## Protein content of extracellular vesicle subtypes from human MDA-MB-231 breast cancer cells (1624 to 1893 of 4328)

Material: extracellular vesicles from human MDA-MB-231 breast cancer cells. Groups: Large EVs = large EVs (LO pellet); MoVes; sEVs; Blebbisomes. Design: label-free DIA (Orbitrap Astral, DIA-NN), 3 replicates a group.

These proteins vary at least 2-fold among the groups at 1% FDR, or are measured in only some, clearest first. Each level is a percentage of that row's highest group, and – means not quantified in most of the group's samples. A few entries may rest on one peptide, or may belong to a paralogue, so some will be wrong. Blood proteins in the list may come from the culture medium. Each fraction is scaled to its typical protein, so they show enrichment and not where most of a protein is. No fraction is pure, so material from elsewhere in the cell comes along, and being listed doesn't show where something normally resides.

gene	accession	description	Large EVs	MoVes	sEVs	Blebbisomes
USP9X	Q93008	Ubiquitin carboxyl-terminal hydrolase 9X	29	42	100	53
CNPY4	Q8N129	Protein canopy homolog 4	100	29	–	13
CHRAC1	Q9NRG0	Chromatin accessibility complex protein 1	100	18	16	19
HLA-E	P13747	HLA class I histocompatibility antigen, alpha chain E	40	100	22	81
NAXD	Q8IW45	ATP-dependent (S)-NAD(P)H-hydrate dehydratase	100	50	24	19
VPS4B	O75351	Vacuolar protein sorting-associated protein 4B	37	38	100	27
DNAJA1	P31689	DnaJ homolog subfamily A member 1	28	49	100	68
LAP3	P28838	Cytosol aminopeptidase	63	100	31	52
ANXA4	P09525	Annexin A4	45	48	100	30
CARD19	Q96LW7	Caspase recruitment domain-containing protein 19	26	55	–	100
ADGRF1	Q5T601	Adhesion G-protein coupled receptor F1	19	100	19	35
CTNNBL1	Q8WYA6	Beta-catenin-like protein 1	100	15	43	25
CORO2A	Q92828	Coronin-2A	32	21	100	13
TMEM223	A0PJW6	Transmembrane protein 223	27	85	–	100
U2AF2	P26368	Splicing factor U2AF 65 kDa subunit	40	21	100	42
PSMA3	P25788	Proteasome subunit alpha type-3	100	72	25	81
DYNC1LI1	Q9Y6G9	Cytoplasmic dynein 1 light intermediate chain 1	31	31	100	55
FDXR	P22570	NADPH:adrenodoxin oxidoreductase, mitochondrial	34	100	25	42
EIF3C	Q99613	Eukaryotic translation initiation factor 3 subunit C	43	28	100	44
POGLUT3	Q7Z4H8	Protein O-glucosyltransferase 3	71	100	7	49
PDCD10	Q9BUL8	Programmed cell death protein 10	100	35	27	33
NIPSNAP2	O75323	Protein NipSnap homolog 2	94	100	7	62
PSMA2	P25787	Proteasome subunit alpha type-2	100	73	32	88
MYCBP2	O75592	E3 ubiquitin-protein ligase MYCBP2	22	25	100	45
TTN	Q8WZ42	Titin	100	18	33	13
ULBP3	Q9BZM4	UL16-binding protein 3	100	19	53	22
TOM1L1	O75674	TOM1-like protein 1	35	28	100	33
ISYNA1	Q9NPH2	Inositol-3-phosphate synthase 1	100	60	22	18
LZIC	Q8WZA0	Protein LZIC	100	40	18	35
SUPT5H	O00267	Transcription elongation factor SPT5	44	22	100	29
ELAC2	Q9BQ52	Zinc phosphodiesterase ELAC protein 2	29	100	28	50
HRH1	P35367	Histamine H1 receptor	27	27	100	42
RPL29	P47914	Large ribosomal subunit protein eL29	14	53	100	80
C1GALT1C1	Q96EU7	C1GALT1-specific chaperone 1	61	100	25	31
CTSZ	Q9UBR2	Cathepsin Z	100	71	27	67
ECSIT	Q9BQ95	Evolutionarily conserved signaling intermediate in Toll pathway, mitochondrial	28	100	–	74
SAP30BP	Q9UHR5	SAP30-binding protein	100	24	37	15
ABCB8	Q9NUT2	Mitochondrial potassium channel ATP-binding subunit	98	100	5	77
MSH3	P20585	DNA mismatch repair protein Msh3	–	10	100	32
CD40	P25942	Tumor necrosis factor receptor superfamily member 5	64	100	22	44
TPI1	P60174	Triosephosphate isomerase	100	71	29	65
CPA4	Q9UI42	Carboxypeptidase A4	100	52	12	28
BZW2	Q9Y6E2	eIF5-mimic protein 1	100	27	32	36
MYO1D	O94832	Unconventional myosin-Id	100	79	15	8
MSH6	P52701	DNA mismatch repair protein Msh6	31	23	100	32
ADAM10	O14672	Disintegrin and metalloproteinase domain-containing protein 10	30	38	100	34
ZG16B	Q96DA0	Pancreatic adenocarcinoma up-regulated factor	100	7	–	6
PACC1	Q9H813	Proton-activated chloride channel	81	100	27	48
TNFRSF10B	O14763	Tumor necrosis factor receptor superfamily member 10B	32	43	100	64
TAF6	P49848	Transcription initiation factor TFIID subunit 6	100	26	12	31
CD63	P08962	CD63 antigen	27	33	100	28
NDUFB6	O95139	NADH dehydrogenase [ubiquinone] 1 beta subcomplex subunit 6	39	100	11	88
GOLM2	Q6P4E1	Protein GOLM2	46	100	21	37
NDUFAF7	Q7L592	Protein arginine methyltransferase NDUFAF7, mitochondrial	22	100	17	70
QTRT1	Q9BXR0	Queuine tRNA-ribosyltransferase catalytic subunit 1	21	81	100	44
TRMT5	Q32P41	tRNA (guanine(37)-N(1))-methyltransferase	22	44	100	26
SF3A1	Q15459	Splicing factor 3A subunit 1	89	21	100	39
ABCC4	O15439	ATP-binding cassette sub-family C member 4	100	62	30	61
MCM6	Q14566	DNA replication licensing factor MCM6	44	25	100	43
COL8A1	P27658	Collagen alpha-1(VIII) chain	30	30	100	19
GTF2A2	P52657	Transcription initiation factor IIA subunit 2	100	16	39	36
CERK	Q8TCT0	Ceramide kinase	19	32	100	50
VPS11	Q9H270	Vacuolar protein sorting-associated protein 11 homolog	19	37	100	42
TSEN15	Q8WW01	tRNA-splicing endonuclease subunit Sen15	–	66	100	8
CCDC9B	Q6ZUT6	Coiled-coil domain-containing protein 9B	97	100	13	51
PTGES3	Q15185	Prostaglandin E synthase 3	100	29	53	36
TXNRD1	Q16881	Thioredoxin reductase 1, cytoplasmic	100	90	31	70
CLDN4	O14493	Claudin-4	47	9	100	54
MBP	P02686	Myelin basic protein	21	24	100	18
XRN2	Q9H0D6	5'-3' exoribonuclease 2	52	20	100	34
TIMM17B	O60830	Mitochondrial import inner membrane translocase subunit Tim17-B	26	85	–	100
TPR	P12270	Nucleoprotein TPR	100	23	85	60
FLCN	Q8NFG4	Folliculin	10	23	100	36
TENM3	Q9P273	Teneurin-3	49	19	100	16
MT-CO1	P00395	Cytochrome c oxidase subunit 1	100	40	–	19
BET1L	Q9NYM9	BET1-like protein	28	25	100	52
NSF	P46459	Vesicle-fusing ATPase	32	79	100	72
EIF2A	Q9BY44	Eukaryotic translation initiation factor 2A	22	40	100	56
PLK1	P53350	Serine/threonine-protein kinase PLK1	28	82	53	100
TUBAL3	A6NHL2	Tubulin alpha chain-like 3	17	75	87	100
QARS1	P47897	Glutamine--tRNA ligase	30	48	100	78
CDC37	Q16543	Hsp90 co-chaperone Cdc37	100	39	36	31
DCAF13	Q9NV06	DDB1- and CUL4-associated factor 13	84	10	100	26
SRPX2	O60687	Sushi repeat-containing protein SRPX2	–	5	100	9
NCAPD2	Q15021	Condensin complex subunit 1	30	58	100	91
INTS11	Q5TA45	Integrator complex subunit 11	–	12	100	32
ALDOC	P09972	Fructose-bisphosphate aldolase C	100	30	23	35
PLAT	P00750	Tissue-type plasminogen activator	44	43	100	25
MARCHF3	Q86UD3	E3 ubiquitin-protein ligase MARCHF3	18	30	100	53
PMEPA1	Q969W9	Protein TMEPAI	26	11	100	41
CHMP5	Q9NZZ3	Charged multivesicular body protein 5	48	30	100	27
NMT1	P30419	Glycylpeptide N-tetradecanoyltransferase 1	31	24	100	34
CLINT1	Q14677	Clathrin interactor 1	100	25	34	38
COQ5	Q5HYK3	2-methoxy-6-polyprenyl-1,4-benzoquinol methylase, mitochondrial	72	100	7	50
DDX3X	O00571	ATP-dependent RNA helicase DDX3X	27	41	100	54
PHKB	Q93100	Phosphorylase b kinase regulatory subunit beta	21	19	100	27
PSMD11	O00231	26S proteasome non-ATPase regulatory subunit 11	30	38	100	56
PCBP2	Q15366	Poly(rC)-binding protein 2	27	65	66	100
HCFC1	P51610	Host cell factor 1	34	25	100	27
EFEMP1	Q12805	EGF-containing fibulin-like extracellular matrix protein 1	100	21	38	17
SMARCC2	Q8TAQ2	SWI/SNF complex subunit SMARCC2	36	10	100	13
PIP4K2B	P78356	Phosphatidylinositol 5-phosphate 4-kinase type-2 beta	10	100	23	44
PSMD13	Q9UNM6	26S proteasome non-ATPase regulatory subunit 13	32	46	100	69
SEPTIN7	Q16181	Septin-7	100	46	52	31
LRSAM1	Q6UWE0	E3 ubiquitin-protein ligase LRSAM1	19	21	100	21
TCEA1	P23193	Transcription elongation factor A protein 1	100	19	24	16
SPATA20	Q8TB22	Spermatogenesis-associated protein 20	30	100	14	66
MTHFD1	P11586	C-1-tetrahydrofolate synthase, cytoplasmic	31	48	100	47
SDC1	P18827	Syndecan-1	100	12	46	17
PPIC	P45877	Peptidyl-prolyl cis-trans isomerase C	82	100	20	50
MVP	Q14764	Major vault protein	49	33	100	40
MIER1	Q8N108	Mesoderm induction early response protein 1	100	9	65	9
CACYBP	Q9HB71	Calcyclin-binding protein	100	76	32	91
EXOSC4	Q9NPD3	Exosome complex component RRP41	65	23	100	45
KPNB1	Q14974	Importin subunit beta-1	80	89	35	100
EHD2	Q9NZN4	EH domain-containing protein 2	30	45	100	38
CALD1	Q05682	Caldesmon	100	21	21	19
HGSNAT	Q68CP4	Heparan-alpha-glucosaminide N-acetyltransferase	35	31	100	31
NME6	O75414	Nucleoside diphosphate kinase 6	33	100	25	59
ARG1	P05089	Arginase-1	100	16	9	19
MAD2L1	Q13257	Mitotic spindle assembly checkpoint protein MAD2A	77	86	30	100
KIF2A	O00139	Kinesin-like protein KIF2A	23	67	30	100
PKP1	Q13835	Plakophilin-1	100	17	6	9
SMPD4	Q9NXE4	Sphingomyelin phosphodiesterase 4	26	45	21	100
POGZ	Q7Z3K3	Pogo transposable element with ZNF domain	–	15	100	19
PSMD8	P48556	26S proteasome non-ATPase regulatory subunit 8	100	66	28	93
HNRNPD	Q14103	Heterogeneous nuclear ribonucleoprotein D0	72	33	100	81
ITM2B	Q9Y287	Integral membrane protein 2B	24	40	71	100
RAB11A	P62491	Ras-related protein Rab-11A	100	34	55	44
ICOSLG	O75144	ICOS ligand	100	19	28	20
RPRD1B	Q9NQG5	Regulation of nuclear pre-mRNA domain-containing protein 1B	100	24	47	40
TUBB1	Q9H4B7	Tubulin beta-1 chain	28	32	100	10
INTS1	Q8N201	Integrator complex subunit 1	47	14	100	23
SKP1	P63208	S-phase kinase-associated protein 1	100	38	25	42
TP53RK	Q96S44	EKC/KEOPS complex subunit TP53RK	–	19	100	15
KCT2	Q8NC54	Keratinocyte-associated transmembrane protein 2	30	38	86	100
COLGALT1	Q8NBJ5	Procollagen galactosyltransferase 1	62	100	30	43
TIMP1	P01033	Metalloproteinase inhibitor 1	73	100	31	73
TMEM179B	Q7Z7N9	Transmembrane protein 179B	41	22	100	61
DSG2	Q14126	Desmoglein-2	31	32	100	53
PLGRKT	Q9HBL7	Plasminogen receptor (KT)	24	100	–	71
TXN	P10599	Thioredoxin	97	96	31	100
NUP43	Q8NFH3	Nucleoporin Nup43	20	22	100	23
ZFTRAF1	P0DTL6	Zinc finger TRAF-type-containing protein 1	100	14	53	14
MRPL40	Q9NQ50	Large ribosomal subunit protein mL40	17	100	10	53
TBCD	Q9BTW9	Tubulin-specific chaperone D	27	56	100	59
HNRNPUL1	Q9BUJ2	Heterogeneous nuclear ribonucleoprotein U-like protein 1	26	23	100	53
LMNB1	P20700	Lamin-B1	100	30	43	94
NOP56	O00567	Nucleolar protein 56	30	24	100	35
OMA1	Q96E52	Metalloendopeptidase OMA1, mitochondrial	18	100	–	84
MYO1C	O00159	Unconventional myosin-Ic	30	100	30	67
BST2	Q10589	Bone marrow stromal antigen 2	27	100	47	38
PKP4	Q99569	Plakophilin-4	21	31	100	37
PGLS	O95336	6-phosphogluconolactonase	100	65	33	73
KDM1A	O60341	Lysine-specific histone demethylase 1A	41	21	100	22
NID1	P14543	Nidogen-1	50	11	100	7
TRIM14	Q14142	Tripartite motif-containing protein 14	–	24	100	32
MYH9	P35579	Myosin-9	47	100	33	90
TXLNA	P40222	Alpha-taxilin	33	56	26	100
RPS17	P08708	Small ribosomal subunit protein eS17	61	54	29	100
MAN1B1	Q9UKM7	Endoplasmic reticulum mannosyl-oligosaccharide 1,2-alpha-mannosidase	58	100	28	65
SPR	P35270	Sepiapterin reductase	44	100	31	73
RUVBL2	Q9Y230	RuvB-like 2	53	33	100	59
PMAIP1	Q13794	Phorbol-12-myristate-13-acetate-induced protein 1	17	34	100	44
RAB20	Q9NX57	Ras-related protein Rab-20	21	30	100	47
HDAC6	Q9UBN7	Protein deacetylase HDAC6	20	61	100	53
HNRNPF	P52597	Heterogeneous nuclear ribonucleoprotein F	24	47	100	73
STXBP2	Q15833	Syntaxin-binding protein 2	38	50	100	30
TCOF1	Q13428	Treacle protein	22	14	100	14
GRN	P28799	Progranulin	96	100	22	67
AFG1L	Q8WV93	AFG1-like ATPase	43	100	13	46
SERPINB2	P05120	Plasminogen activator inhibitor 2	100	56	16	26
RPLP0	P05388	Large ribosomal subunit protein uL10	100	39	35	73
CMAS	Q8NFW8	N-acylneuraminate cytidylyltransferase	26	20	100	18
ITGB3	P05106	Integrin beta-3	77	71	100	25
EWSR1	Q01844	RNA-binding protein EWS	53	24	100	50
ARPC5	O15511	Actin-related protein 2/3 complex subunit 5	100	66	23	74
TMEM63B	Q5T3F8	Mechanosensitive cation channel TMEM63B	100	68	33	66
DNAJC15	Q9Y5T4	DnaJ homolog subfamily C member 15	14	88	30	100
TRIM25	Q14258	E3 ubiquitin/ISG15 ligase TRIM25	26	57	100	77
RBMX	P38159	RNA-binding motif protein, X chromosome	68	23	100	81
PARVB	Q9HBI1	Beta-parvin	22	34	100	7
RUSF1	Q96GQ5	RUS family member 1	100	64	21	68
TUBA1C	Q9BQE3	Tubulin alpha-1C chain	30	70	100	56
SHCBP1	Q8NEM2	SHC SH2 domain-binding protein 1	43	80	28	100
GGH	Q92820	Gamma-glutamyl hydrolase	85	100	26	61
STEAP3	Q658P3	Metalloreductase STEAP3	29	61	100	89
ZDHHC9	Q9Y397	Palmitoyltransferase ZDHHC9	27	38	100	56
ARL8B	Q9NVJ2	ADP-ribosylation factor-like protein 8B	32	57	100	67
RNF170	Q96K19	E3 ubiquitin-protein ligase RNF170	100	61	16	26
MT-CO3	P00414	Cytochrome c oxidase subunit 3	21	100	–	79
CCDC167	Q9P0B6	Coiled-coil domain-containing protein 167	17	100	–	62
SNRPD3	P62318	Small nuclear ribonucleoprotein Sm D3	98	27	100	45
COL2A1	P02458	Collagen alpha-1(II) chain	100	19	30	33
SELENOK	Q9Y6D0	Selenoprotein K	85	98	15	100
EIF3D	O15371	Eukaryotic translation initiation factor 3 subunit D	80	31	100	40
ABCE1	P61221	ATP-binding cassette sub-family E member 1	31	48	100	47
AKAP9	Q99996	A-kinase anchor protein 9	43	22	100	20
RPL22	P35268	Large ribosomal subunit protein eL22	58	45	29	100
EBNA1BP2	Q99848	Probable rRNA-processing protein EBP2	100	9	76	59
B4GALT7	Q9UBV7	Beta-1,4-galactosyltransferase 7	50	100	22	38
ME3	Q16798	NADP-dependent malic enzyme, mitochondrial	27	100	–	48
TRA2A	Q13595	Transformer-2 protein homolog alpha	17	20	100	38
NRP1	O14786	Neuropilin-1	100	30	96	35
CD274	Q9NZQ7	Programmed cell death 1 ligand 1	69	100	24	54
GART	P22102	Trifunctional purine biosynthetic protein adenosine-3	36	80	94	100
CD2BP2	O95400	CD2 antigen cytoplasmic tail-binding protein 2	100	–	73	12
BSG	P35613	Basigin	80	100	33	52
SERPINA5	P05154	Plasma serine protease inhibitor	100	–	47	9
PLLP	Q9Y342	Plasmolipin	88	100	12	80
EXT1	Q16394	Exostosin-1	40	49	100	30
TSPAN5	P62079	Tetraspanin-5	15	18	100	10
TBCA	O75347	Tubulin-specific chaperone A	100	68	29	60
NECTIN3	Q9NQS3	Nectin-3	20	30	100	45
JOSD1	Q15040	Josephin-1	16	39	100	45
ANXA11	P50995	Annexin A11	52	50	100	34
MBTPS1	Q14703	Membrane-bound transcription factor site-1 protease	28	41	100	17
LAPTM4A	Q15012	Lysosomal-associated transmembrane protein 4A	25	30	100	71
COX20	Q5RI15	Cytochrome c oxidase assembly protein COX20, mitochondrial	25	100	–	83
SLC3A2	P08195	Amino acid transporter heavy chain SLC3A2	100	73	29	56
ABCD4	O14678	Lysosomal cobalamin transporter ABCD4	24	40	100	57
HMOX2	P30519	Heme oxygenase 2	100	35	22	43
AMOTL2	Q9Y2J4	Angiomotin-like protein 2	100	12	17	17
CSNK1G3	Q9Y6M4	Casein kinase I isoform gamma-3	36	37	100	42
ZDHHC13	Q8IUH4	Palmitoyltransferase ZDHHC13	22	35	100	65
ARL2	P36404	ADP-ribosylation factor-like protein 2	31	100	44	56
ESYT1	Q9BSJ8	Extended synaptotagmin-1	100	70	26	86
HAGH	Q16775	Hydroxyacylglutathione hydrolase, mitochondrial	44	100	15	54
DMAC2	Q9NW81	Distal membrane-arm assembly complex protein 2	19	100	–	87
MYO6	Q9UM54	Unconventional myosin-VI	35	100	36	85
JCHAIN	P01591	Immunoglobulin J chain	53	41	100	12
VTI1B	Q9UEU0	Vesicle transport through interaction with t-SNAREs homolog 1B	57	24	100	53
SMIM7	Q9BQ49	Small integral membrane protein 7	84	100	29	45
LNPEP	Q9UIQ6	Leucyl-cystinyl aminopeptidase	73	100	34	54
FNIP1	Q8TF40	Folliculin-interacting protein 1	30	21	100	24
GFUS	Q13630	GDP-L-fucose synthase	50	33	100	29
HEBP1	Q9NRV9	Heme-binding protein 1	36	100	28	74
PTDSS2	Q9BVG9	Phosphatidylserine synthase 2	49	100	31	56
RPL12	P30050	Large ribosomal subunit protein uL11	83	38	33	100
COQ2	Q96H96	4-hydroxybenzoate polyprenyltransferase, mitochondrial	31	100	–	58
AURKA	O14965	Aurora kinase A	21	45	100	46
CCNY	Q8ND76	Cyclin-Y	100	19	27	13
DLG1	Q12959	Disks large homolog 1	100	70	81	34
GALNT12	Q8IXK2	Polypeptide N-acetylgalactosaminyltransferase 12	80	100	–	16
RPP30	P78346	Ribonuclease P protein subunit p30	22	24	100	25
VIRMA	Q69YN4	Protein virilizer homolog	100	11	51	25
SMARCD2	Q92925	SWI/SNF-related matrix-associated actin-dependent regulator of chromatin subfamily D member 2	43	16	100	18
IMP3	Q9NV31	U3 small nucleolar ribonucleoprotein protein IMP3	23	12	100	35
RPL8	P62917	Large ribosomal subunit protein uL2	48	26	43	100
COQ4	Q9Y3A0	Ubiquinone biosynthesis protein COQ4 homolog, mitochondrial	100	56	8	26
DNPEP	Q9ULA0	Aspartyl aminopeptidase	80	100	30	74
ANO6	Q4KMQ2	Anoctamin-6	100	61	33	46
PITPNB	P48739	Phosphatidylinositol transfer protein beta isoform	100	93	35	92
ZNF326	Q5BKZ1	DBIRD complex subunit ZNF326	–	–	100	13
NUDT2	P50583	Bis(5'-nucleosyl)-tetraphosphatase [asymmetrical]	25	100	61	86
UGGT2	Q9NYU1	UDP-glucose:glycoprotein glucosyltransferase 2	40	100	23	47
NR3C1	P04150	Glucocorticoid receptor	16	75	86	100
HEXB	P07686	Beta-hexosaminidase subunit beta	100	90	34	96
ALDH1A3	P47895	Retinaldehyde dehydrogenase 3	–	83	100	8
PRRC2A	P48634	Protein PRRC2A	96	100	11	41
DHRSX	Q8N5I4	Polyprenol dehydrogenase	49	100	24	61
TM9SF2	Q99805	Transmembrane 9 superfamily member 2	58	100	34	60
MYO1B	O43795	Unconventional myosin-Ib	54	100	32	52
NLE1	Q9NVX2	Notchless protein homolog 1	–	21	100	27
LNPK	Q9C0E8	Endoplasmic reticulum junction formation protein lunapark	100	55	30	67
PNPO	Q9NVS9	Pyridoxine-5'-phosphate oxidase	69	100	25	68
HACL1	Q9UJ83	2-hydroxyacyl-CoA lyase 1	34	100	9	51
PLA2G15	Q8NCC3	Lysosomal phospholipase A and acyltransferase	100	85	19	50
PTPA	Q15257	Serine/threonine-protein phosphatase 2A activator	100	61	29	73
TNC	P24821	Tenascin	43	40	100	25